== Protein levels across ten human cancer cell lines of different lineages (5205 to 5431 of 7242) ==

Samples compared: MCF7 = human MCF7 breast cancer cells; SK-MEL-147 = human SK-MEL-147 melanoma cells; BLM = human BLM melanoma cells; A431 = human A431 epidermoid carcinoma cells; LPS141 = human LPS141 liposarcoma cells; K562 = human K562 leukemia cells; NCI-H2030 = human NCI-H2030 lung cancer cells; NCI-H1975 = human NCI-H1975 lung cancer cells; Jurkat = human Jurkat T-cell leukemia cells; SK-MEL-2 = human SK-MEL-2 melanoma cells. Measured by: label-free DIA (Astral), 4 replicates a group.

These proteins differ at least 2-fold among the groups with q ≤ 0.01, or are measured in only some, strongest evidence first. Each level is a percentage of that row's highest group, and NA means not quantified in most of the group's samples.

Gene name	Accession	Protein name	MCF7	SK-MEL-147	BLM	A431	LPS141	K562	NCI-H2030	NCI-H1975	Jurkat	SK-MEL-2
MAN2C1	Q9NTJ4	Alpha-mannosidase 2C1	52	49	37	44	100	46	33	28	27	43
FCSK	Q8N0W3	L-fucose kinase	75	67	NA	56	NA	100	77	25	52	56
PDCL3	Q9H2J4	Phosducin-like protein 3	86	63	59	57	64	46	100	60	88	53
ERBB3	P21860	Receptor tyrosine-protein kinase erbB-3	98	NA	NA	30	NA	NA	NA	NA	NA	100
CAMK2G	Q13555	Calcium/calmodulin-dependent protein kinase type II subunit gamma	83	72	98	76	65	72	70	60	100	41
MRPS5	P82675	Small ribosomal subunit protein uS5m	97	86	96	73	64	73	77	47	84	100
TMEM245	Q9H330	Transmembrane protein 245	83	49	98	NA	68	27	100	86	53	86
AGO2	Q9UKV8	Protein argonaute-2	98	49	61	55	100	87	70	47	57	47
EI24	O14681	Etoposide-induced protein 2.4 homolog	35	46	37	37	47	74	45	100	37	35
RNF10	Q8N5U6	E3 ubiquitin-protein ligase RNF10	59	42	30	100	33	45	35	47	66	86
MRPL24	Q96A35	Large ribosomal subunit protein uL24m	61	80	100	69	48	80	71	81	56	71
MAN1A1	P33908	Mannosyl-oligosaccharide 1,2-alpha-mannosidase IA	100	NA	25	NA	50	54	NA	41	28	NA
CDCA7	Q9BWT1	Cell division cycle-associated protein 7	NA	28	31	38	35	15	56	NA	100	NA
B3GNT3	Q9Y2A9	N-acetyllactosaminide beta-1,3-N-acetylglucosaminyltransferase 3	22	NA	NA	100	NA	NA	NA	NA	NA	NA
EARS2	Q5JPH6	Nondiscriminating glutamyl-tRNA synthetase EARS2, mitochondrial	100	48	81	85	61	61	79	56	83	92
TSEN2	Q8NCE0	tRNA-splicing endonuclease subunit Sen2	56	67	100	60	74	91	44	71	96	94
LARP6	Q9BRS8	La-related protein 6	NA	25	32	28	100	NA	NA	16	17	NA
HAUS1	Q96CS2	HAUS augmin-like complex subunit 1	38	56	53	83	49	100	82	41	80	50
RGS19	P49795	Regulator of G-protein signaling 19	100	48	58	45	76	28	52	32	64	NA
SMCR8	Q8TEV9	Guanine nucleotide exchange protein SMCR8	60	78	35	49	94	38	85	51	100	71
YDJC	A8MPS7	Carbohydrate deacetylase	NA	NA	NA	16	NA	100	NA	NA	18	NA
SSX2IP	Q9Y2D8	Afadin- and alpha-actinin-binding protein	NA	38	23	33	35	100	39	23	32	37
PPM1L	Q5SGD2	Protein phosphatase 1L	100	22	NA	NA	25	NA	NA	NA	32	NA
PDK1	Q15118	[Pyruvate dehydrogenase (acetyl-transferring)] kinase isozyme 1, mitochondrial	NA	56	35	29	23	68	59	100	72	37
CSTF2	P33240	Cleavage stimulation factor subunit 2	46	64	32	59	47	55	100	59	40	54
NSMCE2	Q96MF7	E3 SUMO-protein ligase NSE2	90	82	43	83	100	75	85	42	76	63
LENG8	Q96PV6	Leukocyte receptor cluster member 8	44	78	89	72	89	100	94	56	56	53
MCM3AP	O60318	Germinal-center associated nuclear protein	62	62	47	65	61	100	47	70	61	73
LAMP1	P11279	Lysosome-associated membrane glycoprotein 1	39	63	73	60	100	29	39	48	34	59
TAGLN3	Q9UI15	Transgelin-3	20	56	36	21	28	22	45	100	19	21
CARNMT1	Q8N4J0	Carnosine N-methyltransferase	47	62	70	55	57	37	40	100	73	67
RBM4	Q9BWF3	RNA-binding protein 4	100	57	46	50	64	38	46	65	64	45
SMG5	Q9UPR3	Nonsense-mediated mRNA decay factor SMG5	59	58	100	47	51	45	53	55	54	58
CYP2J2	P51589	Cytochrome P450 2J2	100	NA	NA	16	NA	NA	NA	NA	NA	80
BIRC2	Q13490	Baculoviral IAP repeat-containing protein 2	51	100	82	50	90	99	73	91	38	60
INTS2	Q9H0H0	Integrator complex subunit 2	100	52	43	64	56	56	66	45	75	54
GRAMD2B	Q96HH9	GRAM domain-containing protein 2B	24	NA	NA	100	NA	NA	NA	33	NA	NA
ATP1A3	P13637	Sodium/potassium-transporting ATPase subunit alpha-3	NA	NA	NA	NA	24	NA	46	NA	100	NA
KPTN	Q9Y664	KICSTOR complex protein kaptin	32	42	78	NA	100	36	42	32	69	36
FBXO4	Q9UKT5	F-box only protein 4	41	57	38	86	34	90	40	100	63	NA
SMPD2	O60906	Sphingomyelin phosphodiesterase 2	100	28	32	77	54	61	79	54	83	72
EIF3E	P60228	Eukaryotic translation initiation factor 3 subunit E	59	83	76	93	88	40	92	100	83	80
NSMCE1	Q8WV22	Non-structural maintenance of chromosomes element 1 homolog	68	76	45	93	88	73	100	45	92	61
SLC6A15	Q9H2J7	Sodium-dependent neutral amino acid transporter B(0)AT2	NA	89	56	NA	29	NA	NA	NA	NA	100
SURF2	Q15527	Surfeit locus protein 2	76	72	68	40	19	56	33	67	66	100
UQCR10	Q9UDW1	Cytochrome b-c1 complex subunit 9	100	40	38	55	38	35	92	61	18	34
BRD3	Q15059	Bromodomain-containing protein 3	78	100	87	42	70	78	61	84	61	49
MAP4K3	Q8IVH8	Mitogen-activated protein kinase kinase kinase kinase 3	100	66	74	92	85	21	85	54	NA	71
COX6C	P09669	Cytochrome c oxidase subunit 6C	100	42	69	58	53	48	68	55	60	63
LEMD2	Q8NC56	LEM domain-containing protein 2	100	71	59	37	60	62	83	51	58	82
CCAR2	Q8N163	Cell cycle and apoptosis regulator protein 2	72	100	49	60	55	76	72	63	96	83
HOMER1	Q86YM7	Homer protein homolog 1	24	29	11	100	17	35	12	15	61	10
SHFL	Q9NUL5	Shiftless antiviral inhibitor of ribosomal frameshifting protein	NA	33	24	49	38	36	33	62	100	55
Q6ZSR9	Q6ZSR9	Uncharacterized protein FLJ45252	30	68	57	73	100	52	69	66	46	63
NFX1	Q12986	Transcriptional repressor NF-X1	59	41	58	77	35	83	47	98	100	81
OC90	Q02509	Otoconin-90	NA	48	62	43	100	27	54	NA	NA	54
PNPLA8	Q9NP80	Calcium-independent phospholipase A2-gamma	100	36	44	39	33	55	33	91	57	66
ERLEC1	Q96DZ1	Endoplasmic reticulum lectin 1	55	70	42	83	38	53	82	73	48	100
THOC2	Q8NI27	THO complex subunit 2	62	37	50	60	67	86	45	62	100	61
TNRC6A	Q8NDV7	Trinucleotide repeat-containing gene 6A protein	80	77	100	68	59	42	41	66	42	47
RAB28	P51157	Ras-related protein Rab-28	52	52	61	50	46	36	29	37	79	100
SBNO1	A3KN83	Protein strawberry notch homolog 1	75	99	67	63	45	100	79	70	94	67
NHLRC2	Q8NBF2	NHL repeat-containing protein 2	68	81	63	75	100	47	54	79	42	77
ACTA1/ACTG2/ACTA2	P68133	Actin, alpha skeletal muscle	51	70	48	42	100	23	40	53	37	37
BLOC1S6	Q9UL45	Biogenesis of lysosome-related organelles complex 1 subunit 6	86	70	36	79	60	100	84	61	72	55
RSAD1	Q9HA92	Radical S-adenosyl methionine domain-containing protein 1, mitochondrial	19	41	41	20	45	26	NA	27	100	39
GPR107	Q5VW38	Protein GPR107	100	56	62	47	82	33	45	51	35	42
CCT7	Q99832	T-complex protein 1 subunit eta	40	69	53	78	59	100	70	57	91	57
DPP8	Q6V1X1	Dipeptidyl peptidase 8	49	60	30	52	100	32	49	46	56	51
PRCC	Q92733	Proline-rich protein PRCC	49	57	100	46	41	70	54	76	62	44
C2CD5	Q86YS7	C2 domain-containing protein 5	69	53	100	41	56	49	61	47	53	64
CYB5R3	P00387	NADH-cytochrome b5 reductase 3	29	51	40	54	59	28	43	70	35	100
ZNF346	Q9UL40	Zinc finger protein 346	74	51	79	54	100	74	38	37	74	65
EIF2B1	Q14232	Translation initiation factor eIF2B subunit alpha	46	72	51	47	40	100	37	45	69	76
CHCHD5	Q9BSY4	Coiled-coil-helix-coiled-coil-helix domain-containing protein 5	65	66	14	37	NA	42	100	38	NA	45
ABRAXAS1	Q6UWZ7	BRCA1-A complex subunit Abraxas 1	72	53	75	36	73	83	74	45	42	100
RASSF7	Q02833	Ras association domain-containing protein 7	62	34	67	100	33	59	36	38	92	30
CHD9	Q3L8U1	Chromodomain-helicase-DNA-binding protein 9	42	79	70	49	67	34	100	48	NA	50
PLEKHG3	A1L390	Pleckstrin homology domain-containing family G member 3	98	50	47	60	90	NA	100	50	NA	57
ANXA9	O76027	Annexin A9	100	NA	NA	24	NA	NA	NA	NA	NA	NA
GALNT10	Q86SR1	Polypeptide N-acetylgalactosaminyltransferase 10	88	NA	100	67	74	39	97	77	NA	29
PTPN14	Q15678	Tyrosine-protein phosphatase non-receptor type 14	NA	51	90	51	100	NA	90	99	NA	57
TOR4A	Q9NXH8	Torsin-4A	NA	72	56	62	38	97	100	84	NA	NA
CCDC43	Q96MW1	Coiled-coil domain-containing protein 43	64	48	53	97	100	70	52	54	87	66
HSP90AA4P	Q58FG1	Putative heat shock protein HSP 90-alpha A4	45	42	36	100	47	37	58	31	50	42
DPF3	Q92784	Zinc finger protein DPF3	NA	38	100	NA	27	NA	NA	23	52	NA
LIAS	O43766	Lipoyl synthase, mitochondrial	34	26	NA	45	28	100	75	35	48	68
PPFIBP2	Q8ND30	Liprin-beta-2	21	NA	NA	NA	NA	NA	NA	NA	NA	100
LRP10	Q7Z4F1	Low-density lipoprotein receptor-related protein 10	68	27	16	15	27	14	100	33	NA	29
RAD9A	Q99638	Cell cycle checkpoint control protein RAD9A	66	56	35	42	73	71	33	100	61	42
XRCC3	O43542	DNA repair protein XRCC3	89	28	100	40	41	45	68	34	73	55
CSGALNACT2	Q8N6G5	Chondroitin sulfate N-acetylgalactosaminyltransferase 2	NA	65	58	25	75	NA	78	44	100	63
OSBPL8	Q9BZF1	Oxysterol-binding protein-related protein 8	61	64	42	100	57	77	47	46	80	54
LIPE	Q05469	Hormone-sensitive lipase	NA	NA	NA	77	75	NA	NA	37	100	23
RTN1	Q16799	Reticulon-1	NA	NA	33	NA	100	NA	NA	NA	NA	NA
ARK2N	Q96B23	Protein ARK2N	33	92	100	50	50	44	66	44	52	95
NOL4L	Q96MY1	Nucleolar protein 4-like	61	100	NA	NA	45	27	26	NA	NA	19
GDF15	Q99988	Growth/differentiation factor 15	34	NA	NA	24	23	100	NA	NA	NA	NA
SLC7A2	P52569	Cationic amino acid transporter 2	100	NA	NA	NA	28	NA	NA	NA	NA	NA
SPRED1	Q7Z699	Sprouty-related, EVH1 domain-containing protein 1	NA	47	NA	NA	87	21	44	NA	NA	100
NDUFB3	O43676	NADH dehydrogenase [ubiquinone] 1 beta subcomplex subunit 3	100	48	79	72	43	69	95	67	42	87
MXRA7	P84157	Matrix-remodeling-associated protein 7	NA	75	100	30	27	NA	45	93	NA	33
KPNA2	P52292	Importin subunit alpha-1	100	48	80	87	92	73	70	73	78	60
NCAM2	O15394	Neural cell adhesion molecule 2	100	NA	NA	NA	NA	NA	15	NA	NA	NA
ZFP36L2	P47974	mRNA decay activator protein ZFP36L2	66	31	40	38	100	49	43	37	60	47
ACP2	P11117	Lysosomal acid phosphatase	92	79	100	71	60	49	37	78	28	84
POLR2B	P30876	DNA-directed RNA polymerase II subunit RPB2	56	71	50	100	70	70	62	56	72	74
UQCRFS1/UQCRFS1P1	P47985	Cytochrome b-c1 complex subunit Rieske, mitochondrial	100	60	86	76	55	85	79	59	40	54
RHOT1	Q8IXI2	Mitochondrial Rho GTPase 1	41	28	25	70	43	81	77	69	100	25
C6orf120	Q7Z4R8	UPF0669 protein C6orf120	51	70	100	85	61	68	82	75	33	89
BCKDHA	P12694	2-oxoisovalerate dehydrogenase subunit alpha, mitochondrial	59	23	68	79	50	39	56	31	100	45
NFYB	P25208	Nuclear transcription factor Y subunit beta	69	66	61	70	67	100	53	50	75	37
CHST11	Q9NPF2	Carbohydrate sulfotransferase 11	NA	25	NA	40	21	53	NA	38	90	100
UQCC1	Q9NVA1	Ubiquinol-cytochrome c reductase complex assembly factor 1	38	36	72	49	24	51	100	29	39	46
NOP16	Q9Y3C1	Nucleolar protein 16	67	88	99	62	80	74	69	41	67	100
USE1	Q9NZ43	Vesicle transport protein USE1	41	75	53	40	60	85	85	69	74	100
FYN	P06241	Tyrosine-protein kinase Fyn	NA	26	30	20	53	26	NA	NA	69	100
ZHX3	Q9H4I2	Zinc fingers and homeoboxes protein 3	65	100	82	35	64	NA	32	67	59	49
AP3S1	Q92572	AP-3 complex subunit sigma-1	43	83	57	68	74	52	42	100	40	63
PPP1CC	P36873	Serine/threonine-protein phosphatase PP1-gamma catalytic subunit	52	91	82	100	68	97	56	40	82	81
NDN	Q99608	Necdin	NA	NA	NA	NA	NA	NA	100	NA	24	NA
RAB30	Q15771	Ras-related protein Rab-30	68	73	71	NA	20	NA	21	100	34	47
AGFG1	P52594	Arf-GAP domain and FG repeat-containing protein 1	51	52	81	42	58	40	100	53	41	88
BRCA1	P38398	Breast cancer type 1 susceptibility protein	42	38	66	78	74	87	73	56	100	69
NOL12	Q9UGY1	Nucleolar protein 12	31	99	81	48	68	55	100	61	81	56
ASPHD1	Q5U4P2	Aspartate beta-hydroxylase domain-containing protein 1	NA	NA	NA	100	NA	NA	61	51	NA	20
P3H4	Q92791	Endoplasmic reticulum protein SC65	NA	75	65	NA	100	NA	57	37	NA	NA
DPH6	Q7L8W6	Diphthine--ammonia ligase	32	59	76	51	100	72	85	55	68	47
SLBP	Q14493	Histone RNA hairpin-binding protein	31	49	57	56	45	69	47	24	100	51
TRIML2	Q8N7C3	Probable E3 ubiquitin-protein ligase TRIML2	NA	NA	NA	25	100	NA	NA	NA	NA	NA
USP20	Q9Y2K6	Ubiquitin carboxyl-terminal hydrolase 20	45	63	34	60	41	100	31	74	95	32
SF3B5	Q9BWJ5	Splicing factor 3B subunit 5	100	78	68	82	44	47	80	75	44	40
GPATCH2	Q9NW75	G patch domain-containing protein 2	98	42	78	99	58	NA	47	59	79	100
CCNH	P51946	Cyclin-H	50	77	66	62	55	53	90	70	64	100
TASP1	Q9H6P5	Threonine aspartase 1	100	47	24	70	44	NA	NA	58	70	34
GRAMD4	Q6IC98	GRAM domain-containing protein 4	43	NA	NA	28	25	51	31	31	100	36
DOK1	Q99704	Docking protein 1	22	NA	NA	21	100	74	42	46	50	17
CDC42EP2	O14613	Cdc42 effector protein 2	NA	95	76	NA	100	NA	37	60	NA	NA
ACTR5	Q9H9F9	Actin-related protein 5	45	71	100	57	53	44	90	55	44	66
JMJD4	Q9H9V9	2-oxoglutarate and iron-dependent oxygenase JMJD4	33	42	42	53	38	81	30	52	100	69
VEZT	Q9HBM0	Vezatin	100	68	71	75	51	46	38	34	89	61
AKNA	Q7Z591	Microtubule organization protein AKNA	NA	NA	NA	NA	18	100	NA	NA	59	NA
DDX60	Q8IY21	Probable ATP-dependent RNA helicase DDX60	NA	NA	NA	100	28	NA	NA	21	22	29
TSG101	Q99816	Tumor susceptibility gene 101 protein	88	100	78	82	83	97	45	62	78	90
PGPEP1	Q9NXJ5	Pyroglutamyl-peptidase 1	18	NA	NA	NA	NA	100	NA	NA	13	15
CPNE8	Q86YQ8	Copine-8	NA	100	30	NA	71	NA	55	71	NA	74
ENGASE	Q8NFI3	Cytosolic endo-beta-N-acetylglucosaminidase	81	53	63	75	74	100	67	34	79	37
HFE	Q30201	Hereditary hemochromatosis protein	NA	24	NA	72	NA	NA	100	40	NA	NA
LZTS2	Q9BRK4	Leucine zipper putative tumor suppressor 2	98	64	32	95	32	31	100	57	31	85
TERF1	P54274	Telomeric repeat-binding factor 1	42	41	42	33	97	48	72	29	100	48
CENPP	Q6IPU0	Centromere protein P	57	85	55	46	73	93	44	29	100	50
LONRF2	Q1L5Z9	LON peptidase N-terminal domain and RING finger protein 2	100	NA	NA	NA	NA	NA	NA	NA	17	18
DSTYK	Q6XUX3	Dual serine/threonine and tyrosine protein kinase	61	45	27	28	28	36	20	38	NA	100
PLEKHA4	Q9H4M7	Pleckstrin homology domain-containing family A member 4	NA	NA	NA	47	NA	17	NA	19	NA	100
ALDOA	P04075	Fructose-bisphosphate aldolase A	94	52	48	73	41	76	100	83	34	82
SEC11A	P67812	Signal peptidase complex catalytic subunit SEC11A	100	74	52	79	85	68	46	74	39	55
PRRC2C	Q9Y520	Protein PRRC2C	49	55	84	83	100	79	74	69	66	66
MACROH2A1	O75367	Core histone macro-H2A.1	100	95	63	93	56	72	51	49	86	94
ASXL2	Q76L83	Putative Polycomb group protein ASXL2	53	58	65	41	100	42	48	35	42	61
TMEM131L	A2VDJ0	Transmembrane protein 131-like	24	28	34	36	27	32	42	28	100	20
IPO4	Q8TEX9	Importin-4	84	79	58	52	42	48	92	100	62	77
JADE3	Q92613	Protein Jade-3	53	75	40	23	44	58	26	72	100	71
ACBD3	Q9H3P7	Golgi resident protein GCP60	100	58	47	72	67	66	52	81	65	79
PIH1D1	Q9NWS0	PIH1 domain-containing protein 1	57	76	95	90	71	99	63	49	100	68
DTNBP1	Q96EV8	Dysbindin	60	40	20	51	45	100	36	47	43	43
VAMP7	P51809	Vesicle-associated membrane protein 7	68	60	100	63	59	80	45	86	41	95
CTBP1	Q13363	C-terminal-binding protein 1	100	56	45	44	41	63	41	66	97	57
PIP4K2B	P78356	Phosphatidylinositol 5-phosphate 4-kinase type-2 beta	43	52	63	67	42	61	100	52	96	56
EXOG	Q9Y2C4	Nuclease EXOG, mitochondrial	27	70	73	27	43	28	41	100	78	61
EEF2KMT	Q96G04	Protein-lysine N-methyltransferase EEF2KMT	32	62	32	47	36	28	66	44	100	58
PSD3	Q9NYI0	PH and SEC7 domain-containing protein 3	60	100	NA	NA	39	NA	18	38	NA	27
TBL1X	O60907	F-box-like/WD repeat-containing protein TBL1X	55	50	100	NA	28	68	NA	62	25	28
CDKN2A	Q8N726	Tumor suppressor ARF	NA	NA	23	NA	28	NA	100	NA	NA	29
DPY19L3	Q6ZPD9	Protein C-mannosyl-transferase DPY19L3	97	91	35	NA	99	87	35	NA	45	100
DBR1	Q9UK59	Lariat debranching enzyme	72	79	55	100	70	48	48	97	87	85
BST1	Q10588	ADP-ribosyl cyclase/cyclic ADP-ribose hydrolase 2	NA	100	NA	NA	61	NA	NA	21	25	34
SLC25A19	Q9HC21	Mitochondrial thiamine pyrophosphate carrier	61	42	62	65	38	100	44	40	90	51
IDH3A	P50213	Isocitrate dehydrogenase [NAD] subunit alpha, mitochondrial	94	49	54	100	74	84	71	63	85	84
SEPSECS	Q9HD40	O-phosphoseryl-tRNA(Sec) selenium transferase	60	44	49	31	34	100	33	42	96	78
SUSD5	O60279	Sushi domain-containing protein 5	NA	16	35	NA	82	NA	100	NA	NA	NA
NEDD9	Q14511	Enhancer of filamentation 1	39	28	NA	43	24	NA	100	NA	NA	22
ZDHHC6	Q9H6R6	Palmitoyltransferase ZDHHC6	87	61	51	57	69	39	31	100	70	52
ADI1	Q9BV57	Acireductone dioxygenase	100	39	59	58	51	28	42	67	56	39
PRKACG	P22612	cAMP-dependent protein kinase catalytic subunit gamma	82	41	39	70	70	78	88	100	86	39
FLVCR2	Q9UPI3	Choline/ethanolamine transporter FLVCR2	100	NA	NA	NA	NA	NA	NA	16	NA	NA
ADD2	P35612	Beta-adducin	NA	100	NA	NA	43	85	94	NA	61	NA
DNAAF10	Q96MX6	Dynein axonemal assembly factor 10	46	58	89	81	85	71	57	73	100	63
ZFPM1	Q8IX07	Zinc finger protein ZFPM1	43	18	26	NA	20	100	18	46	36	NA
PRMT5	O14744	Protein arginine N-methyltransferase 5	50	46	53	56	61	100	58	66	83	57
PPP3CC	P48454	Serine/threonine-protein phosphatase 2B catalytic subunit gamma isoform	27	81	46	24	71	98	54	36	100	69
CEP78	Q5JTW2	Centrosomal protein of 78 kDa	46	87	50	65	87	37	43	100	71	44
MARCHF7	Q9H992	E3 ubiquitin-protein ligase MARCHF7	20	100	74	88	74	47	59	39	74	55
DNAJA4	Q8WW22	DnaJ homolog subfamily A member 4	54	NA	NA	100	NA	NA	NA	55	NA	21
FBXO6	Q9NRD1	F-box only protein 6	16	NA	33	26	NA	75	100	42	NA	55
TSC22D1	Q15714	TSC22 domain family protein 1	76	62	52	36	NA	NA	100	80	32	31
AUH	Q13825	Methylglutaconyl-CoA hydratase, mitochondrial	65	61	72	78	33	50	57	81	100	53
AKAP17A	Q02040	A-kinase anchor protein 17A	38	53	58	40	40	47	100	41	57	53
MKLN1	Q9UL63	Muskelin	41	96	89	100	75	75	78	97	76	81
MCU	Q8NE86	Calcium uniporter protein, mitochondrial	66	54	70	73	48	49	41	100	43	50
TBC1D16	Q8TBP0	TBC1 domain family member 16	29	NA	NA	NA	24	NA	NA	NA	NA	100
ZDHHC3	Q9NYG2	Palmitoyltransferase ZDHHC3	46	67	64	50	63	100	26	86	54	66
MYL3/MYL1	P08590	Myosin light chain 3	45	100	41	58	60	20	55	92	43	18
GGA2	Q9UJY4	ADP-ribosylation factor-binding protein GGA2	100	49	42	75	57	62	62	50	57	78
DPY19L4	Q7Z388	Probable C-mannosyltransferase DPY19L4	100	NA	31	59	64	NA	53	34	NA	30
TOX2	Q96NM4	TOX high mobility group box family member 2	NA	32	NA	NA	45	NA	100	35	NA	NA
COX6B1	P14854	Cytochrome c oxidase subunit 6B1	100	64	71	53	48	50	71	64	36	62
KANSL1	Q7Z3B3	KAT8 regulatory NSL complex subunit 1	44	61	47	44	74	63	37	30	100	58
MTA1	Q13330	Metastasis-associated protein MTA1	100	81	55	40	65	58	86	40	70	70
SMIM12	Q96EX1	Small integral membrane protein 12	54	65	81	57	100	34	79	67	51	65
SPCS3	P61009	Signal peptidase complex subunit 3	100	81	63	64	82	74	46	56	49	65
RNF14	Q9UBS8	E3 ubiquitin-protein ligase RNF14	51	76	67	33	70	43	55	49	39	100
AGAP1	Q9UPQ3	Arf-GAP with GTPase, ANK repeat and PH domain-containing protein 1	100	62	51	31	69	68	43	46	NA	67
SGO2	Q562F6	Shugoshin 2	30	55	100	NA	52	39	71	49	72	55
SMARCE1	Q969G3	SWI/SNF-related matrix-associated actin-dependent regulator of chromatin subfamily E member 1	63	59	57	49	64	85	47	47	100	59
TNK1	Q13470	Non-receptor tyrosine-protein kinase TNK1	90	NA	NA	76	NA	28	NA	100	NA	NA
ROR1	Q01973	Inactive tyrosine-protein kinase transmembrane receptor ROR1	NA	NA	NA	72	20	NA	NA	100	NA	23
CRBN	Q96SW2	Protein cereblon	62	49	60	37	48	100	NA	96	49	46
SPICE1	Q8N0Z3	Spindle and centriole-associated protein 1	58	33	29	100	50	28	45	45	63	45
CHST3	Q7LGC8	Carbohydrate sulfotransferase 3	NA	63	74	NA	80	NA	23	100	NA	NA
SF3B4	Q15427	Splicing factor 3B subunit 4	48	100	59	60	50	69	89	75	81	58
FEM1B	Q9UK73	Protein fem-1 homolog B	61	86	54	71	94	56	46	73	41	100
METTL9	Q9H1A3	Protein-L-histidine N-pros-methyltransferase	74	44	28	66	40	35	58	50	37	100
ROBO1	Q9Y6N7	Roundabout homolog 1	NA	42	NA	NA	96	NA	23	100	NA	50
SEC61B	P60468	Protein transport protein Sec61 subunit beta	66	88	83	100	92	71	52	69	49	80
CRTC2	Q53ET0	CREB-regulated transcription coactivator 2	70	63	100	59	50	36	27	69	48	52
THAP11	Q96EK4	THAP domain-containing protein 11	30	100	46	25	36	39	85	39	72	60
SPG21	Q9NZD8	Maspardin	67	56	44	79	50	48	36	57	41	100